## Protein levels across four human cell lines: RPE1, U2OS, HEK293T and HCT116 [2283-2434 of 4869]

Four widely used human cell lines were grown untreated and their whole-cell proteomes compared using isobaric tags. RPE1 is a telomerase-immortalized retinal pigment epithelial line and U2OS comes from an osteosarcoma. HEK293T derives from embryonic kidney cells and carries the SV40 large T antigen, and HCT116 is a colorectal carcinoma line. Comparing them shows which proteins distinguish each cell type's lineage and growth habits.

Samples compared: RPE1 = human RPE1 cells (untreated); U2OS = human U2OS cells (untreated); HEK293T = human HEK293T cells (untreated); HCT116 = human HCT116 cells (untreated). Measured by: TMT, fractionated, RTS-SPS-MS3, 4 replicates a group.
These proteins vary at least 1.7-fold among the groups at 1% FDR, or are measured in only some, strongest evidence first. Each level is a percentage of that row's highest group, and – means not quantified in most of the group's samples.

Membrane-associated progesterone receptor component 1 (PGRMC1) [O00264]: RPE1 = 42, U2OS = 74, HEK293T = 100, HCT116 = 42; Golgin subfamily A member 1 (GOLGA1) [Q92805]: RPE1 = 100, U2OS = 38, HEK293T = 45, HCT116 = 61; Septin-6 (SEPTIN6) [Q14141]: RPE1 = 49, U2OS = 78, HEK293T = 100, HCT116 = 38; Reticulocalbin-1 (RCN1) [Q15293]: RPE1 = 65, U2OS = 100, HEK293T = 37, HCT116 = 56; Pleckstrin homology domain-containing family M member 2 (PLEKHM2) [Q8IWE5]: RPE1 = 100, U2OS = 60, HEK293T = 43, HCT116 = 59; Endoplasmic reticulum lectin 1 (ERLEC1) [Q96DZ1]: RPE1 = 100, U2OS = 92, HEK293T = 42, HCT116 = 42; Far upstream element-binding protein 2 (KHSRP) [Q92945]: RPE1 = 60, U2OS = 40, HEK293T = 100, HCT116 = 81; 60 kDa heat shock protein, mitochondrial (HSPD1) [P10809]: RPE1 = 39, U2OS = 60, HEK293T = 71, HCT116 = 100; BLOC-3 complex member HPS4 (HPS4) [Q9NQG7]: RPE1 = 55, U2OS = 100, HEK293T = 54, HCT116 = 39; Ninein (NIN) [Q8N4C6]: RPE1 = 72, U2OS = 90, HEK293T = 100, HCT116 = 36; Phosphatidate cytidylyltransferase, mitochondrial (TAMM41) [Q96BW9]: RPE1 = 37, U2OS = 43, HEK293T = 100, HCT116 = 59; Proteasome activator complex subunit 2 (PSME2) [Q9UL46]: RPE1 = 97, U2OS = 100, HEK293T = 41, HCT116 = 89; NPC intracellular cholesterol transporter 2 (NPC2) [P61916]: RPE1 = 88, U2OS = 100, HEK293T = 26, HCT116 = 56; Gem-associated protein 5 (GEMIN5) [Q8TEQ6]: RPE1 = 41, U2OS = 57, HEK293T = 62, HCT116 = 100; Cytokine receptor-like factor 3 (CRLF3) [Q8IUI8]: RPE1 = 39, U2OS = 58, HEK293T = 56, HCT116 = 100; Ubiquitin-conjugating enzyme E2 R2 (UBE2R2) [Q712K3]: RPE1 = 62, U2OS = 100, HEK293T = 39, HCT116 = 45; Lipid droplet-associated hydrolase (LDAH) [Q9H6V9]: RPE1 = 94, U2OS = 38, HEK293T = 41, HCT116 = 100; Ubiquitin-like protein 7 (UBL7) [Q96S82]: RPE1 = 100, U2OS = 79, HEK293T = 36, HCT116 = 29; All-trans-retinol 13,14-reductase (RETSAT) [Q6NUM9]: RPE1 = 100, U2OS = 45, HEK293T = 39, HCT116 = 84; AP-3 complex subunit sigma-1 (AP3S1) [Q92572]: RPE1 = 56, U2OS = 41, HEK293T = 45, HCT116 = 100; Phosphorylase b kinase regulatory subunit alpha, skeletal muscle isoform (PHKA1) [P46020]: RPE1 = 42, U2OS = 44, HEK293T = 100, HCT116 = 48; Reticulon-3 (RTN3) [O95197]: RPE1 = 100, U2OS = 81, HEK293T = 69, HCT116 = 39; Inositol polyphosphate 5-phosphatase OCRL (OCRL) [Q01968]: RPE1 = 73, U2OS = 47, HEK293T = 100, HCT116 = 43; RB-associated KRAB zinc finger protein (RBAK) [Q9NYW8]: RPE1 = 32, U2OS = 40, HEK293T = 100, HCT116 = 94; Transmembrane protein 177 (TMEM177) [Q53S58]: RPE1 = 31, U2OS = 49, HEK293T = 100, HCT116 = 40; Sodium/myo-inositol cotransporter (SLC5A3) [P53794]: RPE1 = 78, U2OS = 100, HEK293T = 74, HCT116 = 36; E3 ubiquitin-protein ligase RNF213 (RNF213) [Q63HN8]: RPE1 = 96, U2OS = 100, HEK293T = 44, HCT116 = 60; SWI/SNF-related matrix-associated actin-dependent regulator of chromatin subfamily D member 2 (SMARCD2) [Q92925]: RPE1 = 42, U2OS = 64, HEK293T = 55, HCT116 = 100; Protein phosphatase 1 regulatory subunit 16A (PPP1R16A) [Q96I34]: RPE1 = 69, U2OS = 100, HEK293T = 30, HCT116 = 89.
Elongation factor G, mitochondrial (GFM1) [Q96RP9]: RPE1 = 53, U2OS = 40, HEK293T = 100, HCT116 = 61; Protein ABHD13 (ABHD13) [Q7L211]: RPE1 = 100, U2OS = 49, HEK293T = 37, HCT116 = 70; Serine/threonine-protein kinase VRK1 (VRK1) [Q99986]: RPE1 = 62, U2OS = 41, HEK293T = 100, HCT116 = 96; Probable ATP-dependent RNA helicase DDX46 (DDX46) [Q7L014]: RPE1 = 47, U2OS = 44, HEK293T = 69, HCT116 = 100; Immunity-related GTPase family Q protein (IRGQ) [Q8WZA9]: RPE1 = 100, U2OS = 84, HEK293T = 61, HCT116 = 35; Ral GTPase-activating protein subunit alpha-2 (RALGAPA2) [Q2PPJ7]: RPE1 = 36, U2OS = 65, HEK293T = 100, HCT116 = 48; Cyclin-L2 (CCNL2) [Q96S94]: RPE1 = 55, U2OS = 41, HEK293T = 68, HCT116 = 100; Serine/threonine-protein kinase WNK3 (WNK3) [Q9BYP7]: RPE1 = 65, U2OS = 71, HEK293T = 100, HCT116 = 31; RNA-binding protein 26 (RBM26) [Q5T8P6]: RPE1 = 44, U2OS = 49, HEK293T = 100, HCT116 = 75; F-box only protein 38 (FBXO38) [Q6PIJ6]: RPE1 = 74, U2OS = 39, HEK293T = 41, HCT116 = 100; Ubinuclein-1 (UBN1) [Q9NPG3]: RPE1 = 82, U2OS = 100, HEK293T = 68, HCT116 = 42; Kazrin (KAZN) [Q674X7]: RPE1 = 100, U2OS = 33, HEK293T = 20, HCT116 = 24; Probable ATP-dependent RNA helicase DDX41 (DDX41) [Q9UJV9]: RPE1 = 49, U2OS = 44, HEK293T = 100, HCT116 = 85; Malonyl-CoA decarboxylase, mitochondrial (MLYCD) [O95822]: RPE1 = 61, U2OS = 40, HEK293T = 100, HCT116 = 87; Lethal(3)malignant brain tumor-like protein 2 (L3MBTL2) [Q969R5]: RPE1 = 37, U2OS = 68, HEK293T = 100, HCT116 = 75; Cdc42 effector protein 4 (CDC42EP4) [Q9H3Q1]: RPE1 = 33, U2OS = 100, HEK293T = 33, HCT116 = 66; Leucine-rich repeat-containing protein 1 (LRRC1) [Q9BTT6]: RPE1 = 40, U2OS = 71, HEK293T = 61, HCT116 = 100; Serine/threonine-protein kinase TAO3 (TAOK3) [Q9H2K8]: RPE1 = 100, U2OS = 42, HEK293T = 52, HCT116 = 51; Vesicle-associated membrane protein-associated protein A (VAPA) [Q9P0L0]: RPE1 = 76, U2OS = 100, HEK293T = 35, HCT116 = 73; Protein disulfide-isomerase A6 (PDIA6) [Q15084]: RPE1 = 82, U2OS = 100, HEK293T = 51, HCT116 = 39; AMSH-like protease (STAMBPL1) [Q96FJ0]: RPE1 = 100, U2OS = 66, HEK293T = 40, HCT116 = 47; Calcium/calmodulin-dependent protein kinase kinase 1 (CAMKK1) [Q8N5S9]: RPE1 = 42, U2OS = 87, HEK293T = 100, HCT116 = 44; Thioredoxin-related transmembrane protein 4 (TMX4) [Q9H1E5]: RPE1 = 100, U2OS = 58, HEK293T = 74, HCT116 = 34; ATP-dependent RNA helicase DHX33 (DHX33) [Q9H6R0]: RPE1 = 42, U2OS = 70, HEK293T = 72, HCT116 = 100; DnaJ homolog subfamily B member 1 (DNAJB1) [P25685]: RPE1 = 40, U2OS = 64, HEK293T = 44, HCT116 = 100; Putative RNA polymerase II subunit B1 CTD phosphatase RPAP2 (RPAP2) [Q8IXW5]: RPE1 = 43, U2OS = 45, HEK293T = 100, HCT116 = 51; Protein arginine methyltransferase NDUFAF7, mitochondrial (NDUFAF7) [Q7L592]: RPE1 = 40, U2OS = 100, HEK293T = 99, HCT116 = 48; Splicing regulator SDE2 (SDE2) [Q6IQ49]: RPE1 = 42, U2OS = 52, HEK293T = 100, HCT116 = 68; COMMD3-BMI1 readthrough (COMMD3-BMI1) [R4GMX3]: RPE1 = 33, U2OS = 100, HEK293T = 80, HCT116 = 56.
Transcriptional adapter 1 (TADA1) [Q96BN2]: RPE1 = 35, U2OS = 49, HEK293T = 100, HCT116 = 63; Tectonin beta-propeller repeat-containing protein 2 (TECPR2) [O15040]: RPE1 = 100, U2OS = 36, HEK293T = 64, HCT116 = 71; p53 apoptosis effector related to PMP-22 (PERP) [Q96FX8]: RPE1 = 51, U2OS = 21, HEK293T = 34, HCT116 = 100; G-protein coupled receptor family C group 5 member C (GPRC5C) [Q9NQ84]: RPE1 = 100, U2OS = 32, HEK293T = 29, HCT116 = 82; RecQ-like DNA helicase BLM (BLM) [P54132]: RPE1 = 43, U2OS = 68, HEK293T = 100, HCT116 = 77; Serpin B6 (SERPINB6) [P35237]: RPE1 = 100, U2OS = 39, HEK293T = 48, HCT116 = 70; Lipoyl synthase, mitochondrial (LIAS) [O43766]: RPE1 = 40, U2OS = 100, HEK293T = 32, HCT116 = 76; UBX domain-containing protein 4 (UBXN4) [Q92575]: RPE1 = 100, U2OS = 43, HEK293T = 77, HCT116 = 71; Serine-rich coiled-coil domain-containing protein 2 (CCSER2) [Q9H7U1]: RPE1 = 100, U2OS = 87, HEK293T = 37, HCT116 = 62; Cyclin-Y (CCNY) [Q8ND76]: RPE1 = 100, U2OS = 57, HEK293T = 33, HCT116 = 46; Lysophospholipase-like protein 1 (LYPLAL1) [Q5VWZ2]: RPE1 = 61, U2OS = 39, HEK293T = 100, HCT116 = 94; Protein LTV1 homolog (LTV1) [Q96GA3]: RPE1 = 53, U2OS = 40, HEK293T = 100, HCT116 = 78; ER membrane protein complex subunit 4 (EMC4) [Q5J8M3]: RPE1 = 88, U2OS = 88, HEK293T = 100, HCT116 = 40; G2/mitotic-specific cyclin-B1 (CCNB1) [P14635]: RPE1 = 34, U2OS = 100, HEK293T = 85, HCT116 = 87; PRA1 family protein 3 (ARL6IP5) [O75915]: RPE1 = 100, U2OS = 68, HEK293T = 72, HCT116 = 38; Sphingosine-1-phosphate lyase 1 (SGPL1) [O95470]: RPE1 = 77, U2OS = 100, HEK293T = 41, HCT116 = 73; F-box only protein 17 (FBXO17) [Q96EF6]: RPE1 = 92, U2OS = 100, HEK293T = 48, HCT116 = 35; Dynactin subunit 1 (DCTN1) [Q14203]: RPE1 = 100, U2OS = 74, HEK293T = 68, HCT116 = 43; Ras-related protein Rap-2b (RAP2B) [P61225]: RPE1 = 63, U2OS = 100, HEK293T = 38, HCT116 = 67; Neuronal calcium sensor 1 (NCS1) [P62166]: RPE1 = 100, U2OS = 65, HEK293T = 37, HCT116 = 80; PHD finger protein 10 (PHF10) [Q8WUB8]: RPE1 = 37, U2OS = 57, HEK293T = 100, HCT116 = 56; DEP domain-containing protein 7 (DEPDC7) [Q96QD5]: RPE1 = 39, U2OS = 78, HEK293T = 100, HCT116 = 48; Cullin-4A (CUL4A) [Q13619]: RPE1 = 70, U2OS = 100, HEK293T = 41, HCT116 = 60; Syntaxin-binding protein 5 (STXBP5) [Q5T5C0]: RPE1 = 100, U2OS = 56, HEK293T = 40, HCT116 = 40; Protein NEDD1 (NEDD1) [Q8NHV4]: RPE1 = 100, U2OS = 60, HEK293T = 43, HCT116 = 59; Dephospho-CoA kinase domain-containing protein (DCAKD) [Q8WVC6]: RPE1 = 54, U2OS = 48, HEK293T = 100, HCT116 = 36; Rho-related GTP-binding protein RhoG (RHOG) [P84095]: RPE1 = 100, U2OS = 81, HEK293T = 44, HCT116 = 89; Serine/threonine-protein kinase Nek3 (NEK3) [P51956]: RPE1 = 32, U2OS = 35, HEK293T = 100, HCT116 = 39; F-box only protein 3 (FBXO3) [Q9UK99]: RPE1 = 42, U2OS = 100, HEK293T = 95, HCT116 = 90.
ER membrane protein complex subunit 9 (EMC9) [Q9Y3B6]: RPE1 = 100, U2OS = 60, HEK293T = 93, HCT116 = 33; ATP-dependent DNA/RNA helicase DHX36 (DHX36) [Q9H2U1]: RPE1 = 62, U2OS = 56, HEK293T = 100, HCT116 = 44; Alpha-mannosidase 2C1 (MAN2C1) [Q9NTJ4]: RPE1 = 98, U2OS = 100, HEK293T = 42, HCT116 = 46; Peroxisomal acyl-coenzyme A oxidase 3 (ACOX3) [O15254]: RPE1 = 100, U2OS = 58, HEK293T = 42, HCT116 = 51; Phosphatase and actin regulator 2 (PHACTR2) [O75167]: RPE1 = 100, U2OS = 48, HEK293T = 39, HCT116 = 46; Glycine cleavage system H protein, mitochondrial (GCSH) [P23434]: RPE1 = 32, U2OS = 77, HEK293T = 68, HCT116 = 100; Guanine nucleotide-binding protein-like 3 (GNL3) [Q9BVP2]: RPE1 = 39, U2OS = 42, HEK293T = 76, HCT116 = 100; Neuroguidin (NGDN) [Q8NEJ9]: RPE1 = 41, U2OS = 83, HEK293T = 72, HCT116 = 100; Probable C-mannosyltransferase DPY19L1 (DPY19L1) [A0A1B0GW05]: RPE1 = 88, U2OS = 100, HEK293T = 41, HCT116 = 100; Serine/threonine-protein phosphatase 4 regulatory subunit 1 (PPP4R1) [Q8TF05]: RPE1 = 93, U2OS = 100, HEK293T = 43, HCT116 = 60; Peroxisomal N(1)-acetyl-spermine/spermidine oxidase (PAOX) [Q6QHF9]: RPE1 = 100, U2OS = 92, HEK293T = 52, HCT116 = 32; Twinkle mtDNA helicase (TWNK) [Q96RR1]: RPE1 = 42, U2OS = 42, HEK293T = 83, HCT116 = 100; Pterin-4-alpha-carbinolamine dehydratase (PCBD1) [P61457]: RPE1 = 21, U2OS = 75, HEK293T = 84, HCT116 = 100; Vacuolar protein sorting-associated protein 37A (VPS37A) [Q8NEZ2]: RPE1 = 100, U2OS = 58, HEK293T = 37, HCT116 = 61; Integral membrane protein 2C (ITM2C) [Q9NQX7]: RPE1 = 36, U2OS = 100, HEK293T = 49, HCT116 = 100; Trifunctional enzyme subunit beta, mitochondrial (HADHB) [P55084]: RPE1 = 65, U2OS = 100, HEK293T = 43, HCT116 = 27; COMM domain-containing protein 6 (COMMD6) [Q7Z4G1]: RPE1 = 100, U2OS = 92, HEK293T = 48, HCT116 = 33; Flotillin-2 (FLOT2) [Q14254]: RPE1 = 100, U2OS = 86, HEK293T = 68, HCT116 = 35; Tyrosine-protein kinase JAK1 (JAK1) [P23458]: RPE1 = 100, U2OS = 51, HEK293T = 58, HCT116 = 44; Forkhead box protein C1 (FOXC1) [Q12948]: RPE1 = 26, U2OS = 22, HEK293T = 100, HCT116 = 38; Folliculin (FLCN) [Q8NFG4]: RPE1 = 89, U2OS = 94, HEK293T = 100, HCT116 = 42; 52 kDa repressor of the inhibitor of the protein kinase (THAP12) [O43422]: RPE1 = 41, U2OS = 100, HEK293T = 76, HCT116 = 98; Serine/threonine-protein kinase PAK 2 (PAK2) [Q13177]: RPE1 = 100, U2OS = 56, HEK293T = 39, HCT116 = 73; Cell division control protein 42 homolog (CDC42) [P60953]: RPE1 = 100, U2OS = 83, HEK293T = 38, HCT116 = 54; DENN domain-containing protein 11 (DENND11) [A4D1U4]: RPE1 = 45, U2OS = 37, HEK293T = 100, HCT116 = 86; Protein RUFY3 (RUFY3) [Q7L099]: RPE1 = 100, U2OS = 64, HEK293T = 73, HCT116 = 35; SUN domain-containing protein 1 (SUN1) [O94901]: RPE1 = 73, U2OS = 68, HEK293T = 41, HCT116 = 100; Protein SCO2 homolog, mitochondrial (SCO2) [O43819]: RPE1 = 53, U2OS = 41, HEK293T = 100, HCT116 = 68; Pleckstrin homology domain-containing family A member 5 (PLEKHA5) [Q9HAU0]: RPE1 = 75, U2OS = 100, HEK293T = 51, HCT116 = 40.
tRNA pseudouridine synthase-like 1 (PUSL1) [Q8N0Z8]: RPE1 = 38, U2OS = 37, HEK293T = 73, HCT116 = 100; Endoplasmic reticulum mannosyl-oligosaccharide 1,2-alpha-mannosidase (MAN1B1) [Q9UKM7]: RPE1 = 100, U2OS = 61, HEK293T = 41, HCT116 = 48; BLOC-3 complex member HPS1 (HPS1) [Q92902]: RPE1 = 89, U2OS = 100, HEK293T = 55, HCT116 = 38; Tubulin--tyrosine ligase-like protein 12 (TTLL12) [Q14166]: RPE1 = 41, U2OS = 49, HEK293T = 80, HCT116 = 100; Phosphoribosylformylglycinamidine synthase (PFAS) [O15067]: RPE1 = 64, U2OS = 65, HEK293T = 100, HCT116 = 38; Semaphorin-4B (SEMA4B) [Q9NPR2]: RPE1 = 88, U2OS = 52, HEK293T = 38, HCT116 = 100; Molybdopterin synthase catalytic subunit (MOCS2) [O96007]: RPE1 = 86, U2OS = 100, HEK293T = 94, HCT116 = 42; Transmembrane 9 superfamily member (E9PSI1): RPE1 = 100, U2OS = 64, HEK293T = 36, HCT116 = 48; Adenylosuccinate lyase (ADSL) [P30566]: RPE1 = 40, U2OS = 100, HEK293T = 66, HCT116 = 49; Lysosomal protective protein (CTSA) [P10619]: RPE1 = 100, U2OS = 51, HEK293T = 33, HCT116 = 35; TATA box-binding protein-associated factor RNA polymerase I subunit C (TAF1C) [Q15572]: RPE1 = 40, U2OS = 80, HEK293T = 92, HCT116 = 100; Serine/threonine-protein kinase N1 (PKN1) [Q16512]: RPE1 = 86, U2OS = 44, HEK293T = 80, HCT116 = 100; Plastin-1 (PLS1) [Q14651]: RPE1 = 41, U2OS = 41, HEK293T = 63, HCT116 = 100; Putative protein-lysine deacylase ABHD14B (ABHD14B) [Q96IU4]: RPE1 = 43, U2OS = 100, HEK293T = 26, HCT116 = 50; Actin-related protein 2/3 complex subunit 5-like protein (ARPC5L) [Q9BPX5]: RPE1 = 100, U2OS = 66, HEK293T = 36, HCT116 = 55; TRAF3-interacting protein 1 (TRAF3IP1) [Q8TDR0]: RPE1 = 67, U2OS = 33, HEK293T = 100, HCT116 = 40; Signal transducing adapter molecule 2 (STAM2) [O75886]: RPE1 = 100, U2OS = 81, HEK293T = 40, HCT116 = 48; Protein MAK16 homolog (MAK16) [Q9BXY0]: RPE1 = 45, U2OS = 54, HEK293T = 49, HCT116 = 100; Alpha-1,2-mannosyltransferase ALG9 (ALG9) [Q9H6U8]: RPE1 = 85, U2OS = 100, HEK293T = 54, HCT116 = 42; Pyruvate dehydrogenase phosphatase regulatory subunit, mitochondrial (PDPR) [Q8NCN5]: RPE1 = 64, U2OS = 100, HEK293T = 44, HCT116 = 83; COMM domain-containing protein 7 (COMMD7) [Q86VX2]: RPE1 = 90, U2OS = 100, HEK293T = 64, HCT116 = 39; Calcium-transporting ATPase type 2C member 1 (ATP2C1) [P98194]: RPE1 = 100, U2OS = 50, HEK293T = 40, HCT116 = 65; Cytosolic iron-sulfur assembly component 2A (CIAO2A) [Q9H5X1]: RPE1 = 58, U2OS = 89, HEK293T = 39, HCT116 = 100; Mitochondrial thiamine pyrophosphate carrier (SLC25A19) [Q9HC21]: RPE1 = 35, U2OS = 88, HEK293T = 100, HCT116 = 99; Glomulin (GLMN) [Q92990]: RPE1 = 43, U2OS = 55, HEK293T = 100, HCT116 = 51; Muscleblind-like protein 1 (MBNL1) [Q9NR56]: RPE1 = 100, U2OS = 64, HEK293T = 41, HCT116 = 90; CBP80/20-dependent translation initiation factor (CTIF) [O43310]: RPE1 = 100, U2OS = 78, HEK293T = 49, HCT116 = 39; Zinc finger SWIM domain-containing protein 8 (ZSWIM8) [A7E2V4]: RPE1 = 100, U2OS = 53, HEK293T = 48, HCT116 = 35; Calcium/calmodulin-dependent protein kinase type IV (CAMK4) [Q16566]: RPE1 = 100, U2OS = 83, HEK293T = 46, HCT116 = 42.
Reduced folate transporter (SLC19A1) [P41440]: RPE1 = 49, U2OS = 37, HEK293T = 81, HCT116 = 100; RNA guanine-N7 methyltransferase activating subunit (RAMAC) [Q9BTL3]: RPE1 = 31, U2OS = 100, HEK293T = 24, HCT116 = 40; Protein phosphatase 1 regulatory subunit 37 (PPP1R37) [O75864]: RPE1 = 100, U2OS = 78, HEK293T = 41, HCT116 = 71; DnaJ homolog subfamily C member 25 (DNAJC25) [Q9H1X3]: RPE1 = 29, U2OS = 38, HEK293T = 59, HCT116 = 100; Bcl-2-like protein 13 (BCL2L13) [Q9BXK5]: RPE1 = 100, U2OS = 39, HEK293T = 52, HCT116 = 44; Sodium/hydrogen exchanger 7 (SLC9A7) [Q96T83]: RPE1 = 100, U2OS = 49, HEK293T = 35, HCT116 = 47; Spectrin beta chain, erythrocytic (SPTB) [P11277]: RPE1 = 29, U2OS = 100, HEK293T = 81, HCT116 = 49.